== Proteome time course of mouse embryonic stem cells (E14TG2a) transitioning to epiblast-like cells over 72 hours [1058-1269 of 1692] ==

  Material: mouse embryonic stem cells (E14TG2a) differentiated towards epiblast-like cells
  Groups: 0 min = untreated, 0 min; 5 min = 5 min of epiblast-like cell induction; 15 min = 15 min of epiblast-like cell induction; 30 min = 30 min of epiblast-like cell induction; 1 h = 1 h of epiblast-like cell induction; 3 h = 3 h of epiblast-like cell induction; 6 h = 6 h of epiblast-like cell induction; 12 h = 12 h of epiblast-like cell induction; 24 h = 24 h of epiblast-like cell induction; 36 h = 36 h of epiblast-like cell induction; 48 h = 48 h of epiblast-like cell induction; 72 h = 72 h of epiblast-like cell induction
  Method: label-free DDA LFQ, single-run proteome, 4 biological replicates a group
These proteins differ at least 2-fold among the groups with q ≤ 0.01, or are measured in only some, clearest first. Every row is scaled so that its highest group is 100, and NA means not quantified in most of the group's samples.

gene	protein_id	protein	0 min	5 min	15 min	30 min	1 h	3 h	6 h	12 h	24 h	36 h	48 h	72 h
F11r	O88792	Junctional adhesion molecule A	35	42	37	52	43	34	48	50	68	95	100	78
Tpi1	P17751	Triosephosphate isomerase	67	65	65	63	66	65	61	50	58	62	84	100
Akap9	E9QQ10	A kinase anchor protein 9	41	39	35	25	26	33	29	28	44	61	64	100
Rimklb	Q80WS1	Beta-citrylglutamate synthase B	30	23	NA	NA	28	38	43	62	79	100	58	37
Ddx50	Q99MJ9	ATP-dependent RNA helicase DDX50	99	97	100	98	100	94	89	85	82	78	67	45
Plin2	P43883	Perilipin-2	23	NA	28	NA	NA	39	100	NA	70	NA	NA	81
Lgals1	P16045	Galectin-1	100	94	92	88	85	99	99	88	69	50	46	99
Wwox	Q91WL8	WW domain-containing oxidoreductase	90	68	100	61	52	69	63	70	52	17	NA	29
Abhd10	Q6PE15	Palmitoyl-protein thioesterase ABHD10, mitochondrial	86	90	100	81	86	92	91	94	75	59	53	48
Twnk	Q8CIW5	Twinkle mtDNA helicase	34	39	41	44	37	32	49	69	58	100	87	73
Naf1	Q3UMQ8	H/ACA ribonucleoprotein complex non-core subunit NAF1	46	49	48	50	47	54	49	56	71	89	100	73
Hacl1	Q9QXE0	2-hydroxyacyl-CoA lyase 1	100	77	95	55	73	73	68	76	55	23	37	58
Ube2e1	P52482	Ubiquitin-conjugating enzyme E2 E1	33	40	32	47	31	37	35	41	40	76	85	100
Bak1	O08734	Bcl-2 homologous antagonist/killer	98	91	98	100	94	96	83	62	51	44	62	83
Naa40	Q8VE10	N-alpha-acetyltransferase 40	100	92	86	89	99	83	81	76	72	58	53	49
Sh3pxd2a	O89032	SH3 and PX domain-containing protein 2A	87	90	92	87	79	96	100	97	84	33	NA	NA
Aqp3	Q8R2N1	Aquaporin-3	73	74	100	62	70	51	40	22	25	NA	NA	NA
Pacsin3	Q99JB8	Protein kinase C and casein kinase II substrate protein 3	29	48	46	43	31	29	NA	39	34	35	73	100
Smyd3	Q9CWR2	Histone-lysine N-methyltransferase SMYD3	92	100	80	94	88	97	84	77	58	46	47	58
Atg2a	Q6P4T0	Autophagy-related protein 2 homolog A	44	73	54	54	57	53	44	96	100	56	63	21
Lzts2	Q91YU6	Leucine zipper putative tumor suppressor 2	19	14	33	35	19	24	17	17	14	46	59	100
Nek4	Q9Z1J2	Serine/threonine-protein kinase Nek4	61	37	45	NA	32	54	46	60	62	76	100	91
Cbs	Q91WT9	Cystathionine beta-synthase	84	91	72	100	95	83	69	88	93	67	51	46
Mymx	Q2Q5T5	Protein myomixer	29	49	37	32	20	17	24	100	76	17	NA	NA
Cox7a2	P48771	Cytochrome c oxidase subunit 7A2, mitochondrial	31	NA	21	33	38	NA	28	58	62	100	66	28
Bcam	Q9R069	Basal cell adhesion molecule	53	54	48	62	64	40	46	70	100	94	69	64
Apoe	P08226	Apolipoprotein E	48	45	44	38	50	93	100	77	57	40	41	61
Gdap1l1	Q8VE33	Ganglioside-induced differentiation-associated protein 1-like 1	NA	NA	NA	NA	NA	NA	NA	NA	NA	27	45	100
Ptpn13	Q64512	Tyrosine-protein phosphatase non-receptor type 13	40	NA	NA	21	27	17	27	14	12	12	31	100
Bpnt1	Q9Z0S1	3'(2'),5'-bisphosphate nucleotidase 1	96	100	93	92	98	97	93	89	88	75	65	48
Spg21	Q9CQC8	Maspardin	100	94	91	95	97	94	81	70	60	48	40	40
Cdca7l	Q922M5	Cell division cycle-associated 7-like protein	32	38	28	37	47	49	25	33	64	71	54	100
Coasy	Q9DBL7	Bifunctional coenzyme A synthase	92	90	84	100	94	80	88	74	59	46	42	70
Tmed3	Q78IS1	Transmembrane emp24 domain-containing protein 3	NA	NA	14	83	91	100	46	24	23	18	22	17
Rbm4	Q8C7Q4	RNA-binding protein 4	45	54	39	46	45	49	75	74	62	81	85	100
Nfkb1	P25799	Nuclear factor NF-kappa-B p105 subunit	59	58	47	48	52	54	64	100	77	35	32	43
Slc25a15	Q9WVD5	Mitochondrial ornithine transporter 1	77	97	100	98	88	79	78	71	83	65	55	43
Igf2r	Q07113	Cation-independent mannose-6-phosphate receptor	77	88	88	80	82	100	90	60	42	42	42	49
Mllt11	P97783	Protein AF1q	24	24	21	29	26	27	27	26	46	53	100	53
Pex5	O09012	Peroxisomal targeting signal 1 receptor	88	85	81	73	67	72	76	100	91	87	68	48
Dmrtc1c2	Q9D410	DMRT-like family C1c1	35	31	36	NA	31	40	31	41	71	94	100	NA
Acacb	E9Q4Z2	Acetyl-CoA carboxylase 2	32	41	31	48	40	34	27	34	39	59	62	100
Mvk	Q9R008	Mevalonate kinase	47	44	44	54	49	45	41	55	68	63	76	100
Maged1	Q9QYH6	Melanoma-associated antigen D1	73	75	66	84	100	74	73	85	82	69	48	53
Ssna1	Q9JJ94	Microtubule nucleation factor SSNA1	75	86	73	100	93	76	66	69	63	59	41	40
Map2k3	O09110	Dual specificity mitogen-activated protein kinase kinase 3	88	100	91	85	88	100	82	93	91	68	52	46
Tcf25	Q8R3L2	Ribosome quality control complex subunit TCF25	47	47	48	61	70	52	63	75	100	92	76	65
Gstm1	P10649	Glutathione S-transferase Mu 1	100	93	98	93	83	94	86	85	94	84	64	39
Lpp	Q8BFW7	Lipoma-preferred partner homolog	42	38	40	42	39	46	41	51	57	71	91	100
Lrp1	Q91ZX7	Prolow-density lipoprotein receptor-related protein 1	21	18	20	38	33	22	29	29	37	40	50	100
Ptms	Q9D0J8	Parathymosin	100	87	95	73	79	83	81	63	60	54	42	41
Lad1	P57016	Ladinin-1	32	32	26	39	38	34	43	22	33	39	40	100
Lemd2	Q6DVA0	LEM domain-containing protein 2	82	96	100	78	99	95	86	89	57	44	48	67
Nsmaf	O35242	Protein FAN	31	NA	23	18	NA	NA	32	36	100	55	48	28
Palm	Q9Z0P4	Paralemmin-1	93	70	81	66	39	66	63	42	38	27	49	100
Atf4	Q06507	Cyclic AMP-dependent transcription factor ATF-4	NA	NA	14	100	89	30	37	31	28	20	23	25
Scd2	P13011	Stearoyl-CoA desaturase 2	73	85	84	91	84	63	55	81	100	93	69	34
Wdr91	Q7TMQ7	WD repeat-containing protein 91	100	83	86	96	76	90	81	77	57	NA	42	53
Brd1	G5E8P1	Bromodomain-containing protein 1	91	96	90	98	95	97	100	87	64	55	47	67
Wdr35	Q8BND3	WD repeat-containing protein 35	17	19	12	12	53	23	31	43	63	59	31	100
Nop53	Q8BK35	Ribosome biogenesis protein NOP53	47	51	57	58	62	70	85	78	72	100	69	54
Cks1b	P61025	Cyclin-dependent kinases regulatory subunit 1	41	39	36	50	42	42	46	60	78	94	100	63
Rangrf	Q9JIB0	Ran guanine nucleotide release factor	56	48	47	64	61	44	46	55	78	100	100	82
Tbc1d5	Q80XQ2	TBC1 domain family member 5	29	27	35	26	25	33	33	21	35	32	46	100
Cep78	Q6IRU7	Centrosomal protein of 78 kDa	34	36	35	43	48	48	45	58	59	100	69	83
Ogfod3	Q9D136	2-oxoglutarate and iron-dependent oxygenase domain-containing protein 3	90	75	100	88	86	84	87	59	57	50	53	38
Hsdl2	Q2TPA8	Hydroxysteroid dehydrogenase-like protein 2	97	82	97	91	100	78	98	83	81	46	39	64
Ece2	F7DDS0	Endothelin-converting enzyme 2	50	45	40	40	28	39	38	61	62	90	100	83
Rab5b	P61021	Ras-related protein Rab-5B	94	99	81	81	83	89	90	100	74	39	32	63
Msantd2	Q6NZR2	Myb/SANT-like DNA-binding domain-containing protein 2	44	49	46	61	65	63	49	60	92	100	70	40
Wdr62	Q3U3T8	WD repeat-containing protein 62	78	87	74	91	100	93	85	74	55	47	39	33
Rdh13	Q8CEE7	Retinol dehydrogenase 13	78	91	90	100	74	78	77	73	53	41	43	40
Ubl3	Q9Z2M6	Ubiquitin-like protein 3	62	59	59	62	61	78	100	97	83	75	51	35
Coq8b	Q566J8	Atypical kinase COQ8B, mitochondrial	74	84	80	58	55	63	68	56	39	33	60	100
Nt5c3b	Q3UFY7	7-methylguanosine phosphate-specific 5'-nucleotidase	95	93	98	92	99	100	78	82	78	55	48	51
Gbx2	P48031	Homeobox protein GBX-2	67	53	54	64	75	54	58	87	100	89	64	33
Parp12	Q8BZ20	Protein mono-ADP-ribosyltransferase PARP12	20	35	17	16	31	15	31	39	44	100	42	21
Plod1	Q9R0E2	Procollagen-lysine,2-oxoglutarate 5-dioxygenase 1	54	71	73	66	78	65	56	91	100	38	41	36
Add1	Q9QYC0	Alpha-adducin	76	88	87	100	96	89	87	73	57	45	31	29
Ncoa6	Q9JL19	Nuclear receptor coactivator 6	89	85	84	75	86	100	70	69	54	52	37	40
Znhit2	Q9QY66	Zinc finger HIT domain-containing protein 2	47	44	45	37	58	46	54	73	63	83	73	100
Kif1c	O35071	Kinesin-like protein KIF1C	NA	29	28	94	100	94	47	27	38	17	22	65
Ltv1	Q6NSQ7	Protein LTV1 homolog	52	49	51	53	57	51	56	56	54	78	88	100
Ccdc160	Q3UYG1	Coiled-coil domain-containing protein 160	81	83	99	90	100	69	75	65	59	36	34	53
Maz	P56671	Myc-associated zinc finger protein	53	51	54	51	44	43	50	57	73	88	100	80
Nek9	Q8K1R7	Serine/threonine-protein kinase Nek9	53	61	38	41	34	52	52	61	59	58	55	100
Stk26	Q99JT2	Serine/threonine-protein kinase 26	36	33	34	27	30	27	28	34	32	28	49	100
Pcyt1b	Q811Q9	Choline-phosphate cytidylyltransferase B	56	51	55	67	70	53	53	80	100	81	64	28
Gab1	Q9QYY0	GRB2-associated-binding protein 1	48	40	39	44	43	41	57	76	90	100	80	43
Akt3	Q9WUA6	RAC-gamma serine/threonine-protein kinase	21	NA	NA	NA	NA	NA	NA	NA	NA	38	46	100
Chd9	Q8BYH8	Chromodomain-helicase-DNA-binding protein 9	21	15	21	NA	16	NA	NA	37	47	72	100	68
Sh3bp4	Q921I6	SH3 domain-binding protein 4	50	47	44	44	48	43	52	77	86	100	69	96
Desi1	Q9CQT7	Desumoylating isopeptidase 1	48	57	43	57	51	46	44	64	58	91	100	83
Tax1bp3	Q9DBG9	Tax1-binding protein 3	74	63	68	77	85	83	100	96	78	59	44	40
Hexim1	Q8R409	Protein HEXIM1	80	78	72	77	86	90	96	100	91	73	66	48
Tead2	P48301	Transcriptional enhancer factor TEF-4	21	NA	32	NA	NA	20	NA	NA	30	29	66	100
Tamm41	Q3TUH1	Phosphatidate cytidylyltransferase, mitochondrial	100	95	88	74	76	85	77	74	54	45	51	50
Tmem19	Q91W52	Transmembrane protein 19	82	100	80	76	78	76	65	70	69	39	39	34
Mutyh	Q99P21	Adenine DNA glycosylase	69	38	55	30	NA	46	35	NA	45	51	84	100
Depdc7	Q91WS7	DEP domain-containing protein 7	46	58	60	52	54	47	61	66	89	100	81	44
Eme1	Q8BJW7	Structure-specific endonuclease subunit EME1	52	51	43	46	31	42	49	42	55	51	100	89
Fem1b	Q9Z2G0	Protein fem-1 homolog B	24	62	57	60	43	43	37	34	62	100	55	100
Atp1b3	P97370	Sodium/potassium-transporting ATPase subunit beta-3	41	42	46	37	43	44	53	58	71	100	95	81
Gusb	P12265	Beta-glucuronidase	86	79	81	67	71	73	74	62	54	48	70	100
Fut8	Q9WTS2	Alpha-(1,6)-fucosyltransferase	65	83	64	83	86	76	100	69	43	16	NA	61
Stx18	Q8VDS8	Syntaxin-18	84	95	99	97	99	100	90	85	71	56	45	51
Cpped1	Q8BFS6	Serine/threonine-protein phosphatase CPPED1	95	100	93	92	89	87	87	87	82	49	45	44
Sort1	Q6PHU5	Sortilin	NA	NA	NA	NA	NA	NA	NA	NA	29	27	40	100
Lgr4	A2ARI4	Leucine-rich repeat-containing G-protein coupled receptor 4	39	NA	NA	37	NA	45	43	47	65	60	89	100
Kbtbd2	G3X9X1	Kelch repeat and BTB domain-containing protein 2	38	49	41	22	NA	28	41	32	31	36	44	100
Fdft1	P53798	Squalene synthase	65	61	64	69	70	50	55	80	86	100	87	79
Enc1	O35709	Ectoderm-neural cortex protein 1	NA	NA	NA	30	50	75	81	57	73	100	44	49
Tmco6	Q8BQX5	Transmembrane and coiled-coil domain-containing protein 6	41	49	49	32	49	44	40	54	64	57	66	100
Pdxp	P60487	Chronophin	82	84	94	100	92	85	81	65	56	47	77	87
Mapda	Q80SY6	N6-Methyl-AMP deaminase	74	97	100	88	96	91	67	75	65	40	46	36
Nav2	V9GXT3	Neuron navigator 2	33	NA	29	NA	NA	NA	NA	19	36	100	63	18
Nipsnap2	O55126	Protein NipSnap homolog 2	96	96	100	92	87	98	100	83	61	46	50	48
Arvcf	P98203	Splicing regulator ARVCF	84	81	84	92	81	74	71	88	100	61	49	48
Aurka	P97477	Aurora kinase A	48	45	49	59	60	72	75	63	95	100	74	67
Erf	P70459	ETS domain-containing transcription factor ERF	100	75	81	95	83	85	69	76	51	59	50	30
Adap1	E9PY16	ArfGAP with dual PH domains 1	76	80	69	100	76	75	57	73	56	26	34	45
Itga5	P11688	Integrin alpha-5	79	84	74	93	94	71	91	100	88	57	51	46
Aebp2	Q9Z248	Zinc finger protein AEBP2	76	78	72	73	87	76	77	90	98	100	75	43
Tgs1	Q923W1	Trimethylguanosine synthase	61	47	46	49	48	59	67	69	78	100	83	59
Snx11	Q91WL6	Sorting nexin-11	35	30	23	38	32	28	31	48	76	100	85	54
Ube2e3	P52483	Ubiquitin-conjugating enzyme E2 E3	56	66	48	59	61	57	63	61	72	72	82	100
Lrrfip1	Q3UZ39	Leucine-rich repeat flightless-interacting protein 1	41	37	38	24	28	30	27	31	37	32	38	100
Sfxn2	Q925N2	Sideroflexin-2	100	90	98	84	62	81	68	82	50	45	41	52
Slc1a3	P56564	Excitatory amino acid transporter 1	NA	NA	94	NA	100	NA	NA	NA	28	20	40	68
Fos	P01101	Protein c-Fos	NA	NA	19	NA	100	60	NA	NA	NA	NA	NA	NA
Selenoh	Q3UQA7	Selenoprotein H	47	47	47	52	61	52	53	63	81	91	100	69
Cbr4	Q91VT4	3-oxoacyl-[acyl-carrier-protein] reductase	93	97	100	71	75	68	79	74	54	42	43	56
Spindoc	Q05AH6	Spindlin interactor and repressor of chromatin-binding protein	49	48	42	37	39	37	55	100	94	76	47	39
Appbp2	Q9DAX9	Amyloid protein-binding protein 2	49	56	51	68	64	87	68	88	86	100	49	41
Slc6a1	P31648	Sodium- and chloride-dependent GABA transporter 1	36	33	34	57	54	NA	NA	99	100	NA	NA	NA
Ndufa4	Q62425	Cytochrome c oxidase subunit NDUFA4	77	84	81	91	89	72	84	99	89	100	70	43
Rragd	Q7TT45	Ras-related GTP-binding protein D	28	46	30	25	29	30	30	26	20	31	71	100
Strn	O55106	Striatin	96	96	98	100	94	96	94	89	63	48	47	53
Ufsp2	Q99K23	Ufm1-specific protease 2	55	55	60	50	61	51	50	41	41	35	48	100
Akirin2	B1AXD8	Akirin-2	27	28	35	52	38	62	50	62	71	100	69	55
Dtx3l	Q3UIR3	E3 ubiquitin-protein ligase DTX3L	56	64	49	59	55	46	43	43	80	99	100	64
Use1	Q9CQ56	Vesicle transport protein USE1	33	57	34	59	66	54	68	76	99	100	76	36
Dtx2	Q8R3P2	Probable E3 ubiquitin-protein ligase DTX2	46	48	51	59	53	48	48	40	76	100	82	37
Usp1	Q8BJQ2	Ubiquitin carboxyl-terminal hydrolase 1	40	53	42	43	49	57	47	68	79	100	40	31
Mrfap1	Q9CQL7	MORF4 family-associated protein 1	38	41	40	53	54	46	51	60	68	100	62	51
Clic4	Q9QYB1	Chloride intracellular channel protein 4	58	57	57	50	55	58	54	53	57	64	89	100
Znf652	Q5DU09	Zinc finger protein 652	33	39	31	NA	32	31	40	48	99	100	58	53
Kcnk1	O08581	Potassium channel subfamily K member 1	NA	NA	NA	NA	NA	NA	NA	NA	29	45	67	100
Sord	Q64442	Sorbitol dehydrogenase	58	53	53	54	54	52	51	44	52	66	85	100
Garem1	Q3UFT3	GRB2-associated and regulator of MAPK protein	77	97	100	66	91	53	68	43	57	37	23	44
Bola1	Q9D8S9	BolA-like protein 1	51	56	53	59	52	48	52	54	75	85	100	94
S100a6	P14069	Protein S100-A6	NA	NA	NA	NA	NA	NA	62	99	100	81	47	NA
Tpd52	Q62393	Tumor protein D52	100	91	99	69	75	83	85	89	70	48	50	63
Tmem205	Q91XE8	Transmembrane protein 205	59	57	67	47	60	56	50	43	40	39	53	100
Fam234a	Q8C0Z1	Protein FAM234A	100	94	95	83	88	77	65	58	69	45	47	67
Ipo8	Q7TMY7	Importin-8	46	46	47	49	45	55	51	58	62	78	75	100
Txndc12	Q9CQU0	Thioredoxin domain-containing protein 12	85	90	96	90	90	98	100	73	69	49	59	75
Akap8l	Q9R0L7	A-kinase anchor protein 8-like	53	54	55	45	50	54	60	59	56	60	81	100
Zc3h8	Q9JJ48	Zinc finger CCCH domain-containing protein 8	49	52	50	47	43	38	49	54	79	100	92	97
Mtco2	P00405	Cytochrome c oxidase subunit 2	95	99	100	98	94	91	91	97	85	97	79	42
Knl1	Q66JQ7	Outer kinetochore KNL1 complex subunit KNL1	39	43	48	46	44	52	49	54	74	100	61	47
Drosha	Q5HZJ0	Ribonuclease 3	63	66	64	70	71	45	60	81	82	100	92	69
Rbis	Q0VG62	Ribosomal biogenesis factor	39	54	37	55	55	63	72	84	53	100	63	70
Nr5a2	P45448	Nuclear receptor subfamily 5 group A member 2	45	67	55	64	55	100	72	69	36	NA	NA	NA
Cep76	Q0VEJ0	Centrosomal protein of 76 kDa	34	50	48	39	43	43	36	43	56	100	83	65
Dmtn	Q9WV69	Dematin	100	62	70	98	66	69	73	86	69	37	35	NA
Impa2	Q91UZ5	Inositol monophosphatase 2	83	100	98	87	82	86	87	74	75	60	69	48
Vamp8	O70404	Vesicle-associated membrane protein 8	38	43	46	35	41	37	46	27	34	31	60	100
Rcbtb2	Q99LJ7	RCC1 and BTB domain-containing protein 2	36	26	33	41	36	38	33	45	51	53	70	100
Dcaf15	Q6PFH3	DDB1- and CUL4-associated factor 15	41	51	48	47	41	44	55	77	78	100	80	52
Alkbh6	Q8K2U2	Probable RNA/DNA demethylase ALKBH6	76	88	64	86	100	76	77	80	85	51	36	58
Ripk1	Q60855	Receptor-interacting serine/threonine-protein kinase 1	84	80	71	100	98	86	92	89	91	89	72	48
Armcx2	Q6A058	Armadillo repeat-containing X-linked protein 2	35	46	NA	NA	NA	NA	NA	NA	NA	39	48	100
Rab25	Q9WTL2	Ras-related protein Rab-25	NA	NA	NA	NA	NA	NA	NA	NA	NA	18	27	100
Abi2	P62484	Abl interactor 2	42	55	32	47	46	42	60	79	95	88	86	100
Mcm10	Q0VBD2	Protein MCM10 homolog	57	51	56	45	48	63	51	83	97	100	62	33
Msantd3	Q9CR78	Myb/SANT-like DNA-binding domain-containing protein 3	82	94	81	100	69	61	71	81	78	34	29	36
Rras	P10833	Ras-related protein R-Ras	38	45	45	40	49	37	43	48	43	47	46	100
Ppp1r14a	Q91VC7	Protein phosphatase 1 regulatory subunit 14A	NA	NA	23	NA	NA	NA	30	21	29	NA	63	100
Stim1	P70302	Stromal interaction molecule 1	39	47	37	38	37	33	34	28	47	55	88	100
Vil1	Q62468	Villin-1	43	43	67	100	91	52	46	33	23	22	20	33
Hp1bp3	Q3TEA8	Heterochromatin protein 1-binding protein 3	91	84	100	74	85	86	94	88	75	74	64	50
Acadl	P51174	Long-chain specific acyl-CoA dehydrogenase, mitochondrial	54	53	56	47	51	51	58	66	70	75	71	100
Ebf2/Ebf3/Ebf1	O08792	Transcription factor COE2	65	65	89	97	100	94	86	69	36	34	36	62
Ddx4	Q61496	ATP-dependent RNA helicase DDX4	NA	NA	23	NA	29	20	NA	37	33	43	40	100
Psmf1	Q8BHL8	Proteasome inhibitor PI31 subunit	39	50	45	69	66	61	53	65	68	100	97	89
Stk17b	Q8BG48	Serine/threonine-protein kinase 17B	28	20	26	21	26	30	38	60	70	86	81	100
Sik3	Q6P4S6	Serine/threonine-protein kinase SIK3	42	46	40	44	46	41	43	69	64	85	100	83
Zbed3	Q9D0L1	Zinc finger BED domain-containing protein 3	47	38	44	69	58	55	24	40	68	86	100	57
Plpp3	Q99JY8	Phospholipid phosphatase 3	82	100	90	80	75	69	36	62	53	18	36	36
Tmbim6	Q9D2C7	Bax inhibitor 1	59	56	57	59	74	88	86	61	46	48	43	100
Dhrs1	Q99L04	Dehydrogenase/reductase SDR family member 1	94	100	97	71	82	76	77	76	74	27	31	41
Slc9a1	Q61165	Sodium/hydrogen exchanger 1	81	81	86	100	83	81	78	70	64	58	49	42
Mtnap1	Q6PIX9	Mitochondrial nucleoid-associated protein 1	83	88	97	83	81	90	100	80	77	63	47	34
Atf1	P81269	Cyclic AMP-dependent transcription factor ATF-1	66	67	47	26	24	59	56	100	90	96	77	82
Phyhipl	Q8BGT8	Phytanoyl-CoA hydroxylase-interacting protein-like	44	44	40	45	31	60	44	59	92	100	74	63
Zfp64	Q99KE8	Zinc finger protein 64	72	81	100	66	90	77	68	73	59	51	28	40
Amd1/Amd2	P0DMN7	S-adenosylmethionine decarboxylase proenzyme 1	53	37	37	47	53	49	84	97	73	100	76	41
Arhgap31	A6X8Z5	Rho GTPase-activating protein 31	37	25	34	52	35	36	54	98	100	54	33	34
Hikeshi	Q9DD02	Protein Hikeshi	51	51	49	49	55	49	51	49	71	90	100	72
Vhl	P40338	von Hippel-Lindau disease tumor suppressor	89	74	57	100	94	69	69	76	65	52	42	44
Dcaf17	Q3TUL7	DDB1- and CUL4-associated factor 17	NA	25	NA	26	25	NA	20	NA	NA	NA	38	100
Mark3	Q03141	MAP/microtubule affinity-regulating kinase 3	55	54	57	40	49	55	52	64	73	89	100	91
Sipa1l2	Q80TE4	Signal-induced proliferation-associated 1-like protein 2	70	85	100	51	49	80	72	72	64	48	39	44
Clcn2	Q9R0A1	Chloride channel protein 2	76	73	84	49	50	76	100	71	48	NA	NA	30
D8Ertd738e	Q8R1F0	Leydig cell tumor 10 kDa protein homolog	45	47	48	51	62	49	56	66	66	100	99	72
Slc7a7	Q9Z1K8	Y+L amino acid transporter 1	NA	NA	NA	NA	NA	NA	NA	37	84	100	94	84
Plekhm1	Q7TSI1	Pleckstrin homology domain-containing family M member 1	36	52	41	100	87	62	66	60	70	56	47	39
Tango6	Q8C3S2	Transport and Golgi organization protein 6 homolog	54	49	46	37	39	41	54	44	93	95	100	89
Cdc37l1	Q9CZP7	Hsp90 co-chaperone Cdc37-like 1	85	76	60	100	86	71	75	77	100	75	57	45
Pard6b	Q9JK83	Partitioning defective 6 homolog beta	30	35	37	38	33	41	37	43	53	49	64	100
Creld1	Q91XD7	Protein disulfide isomerase Creld1	98	95	100	70	90	85	89	76	62	44	37	42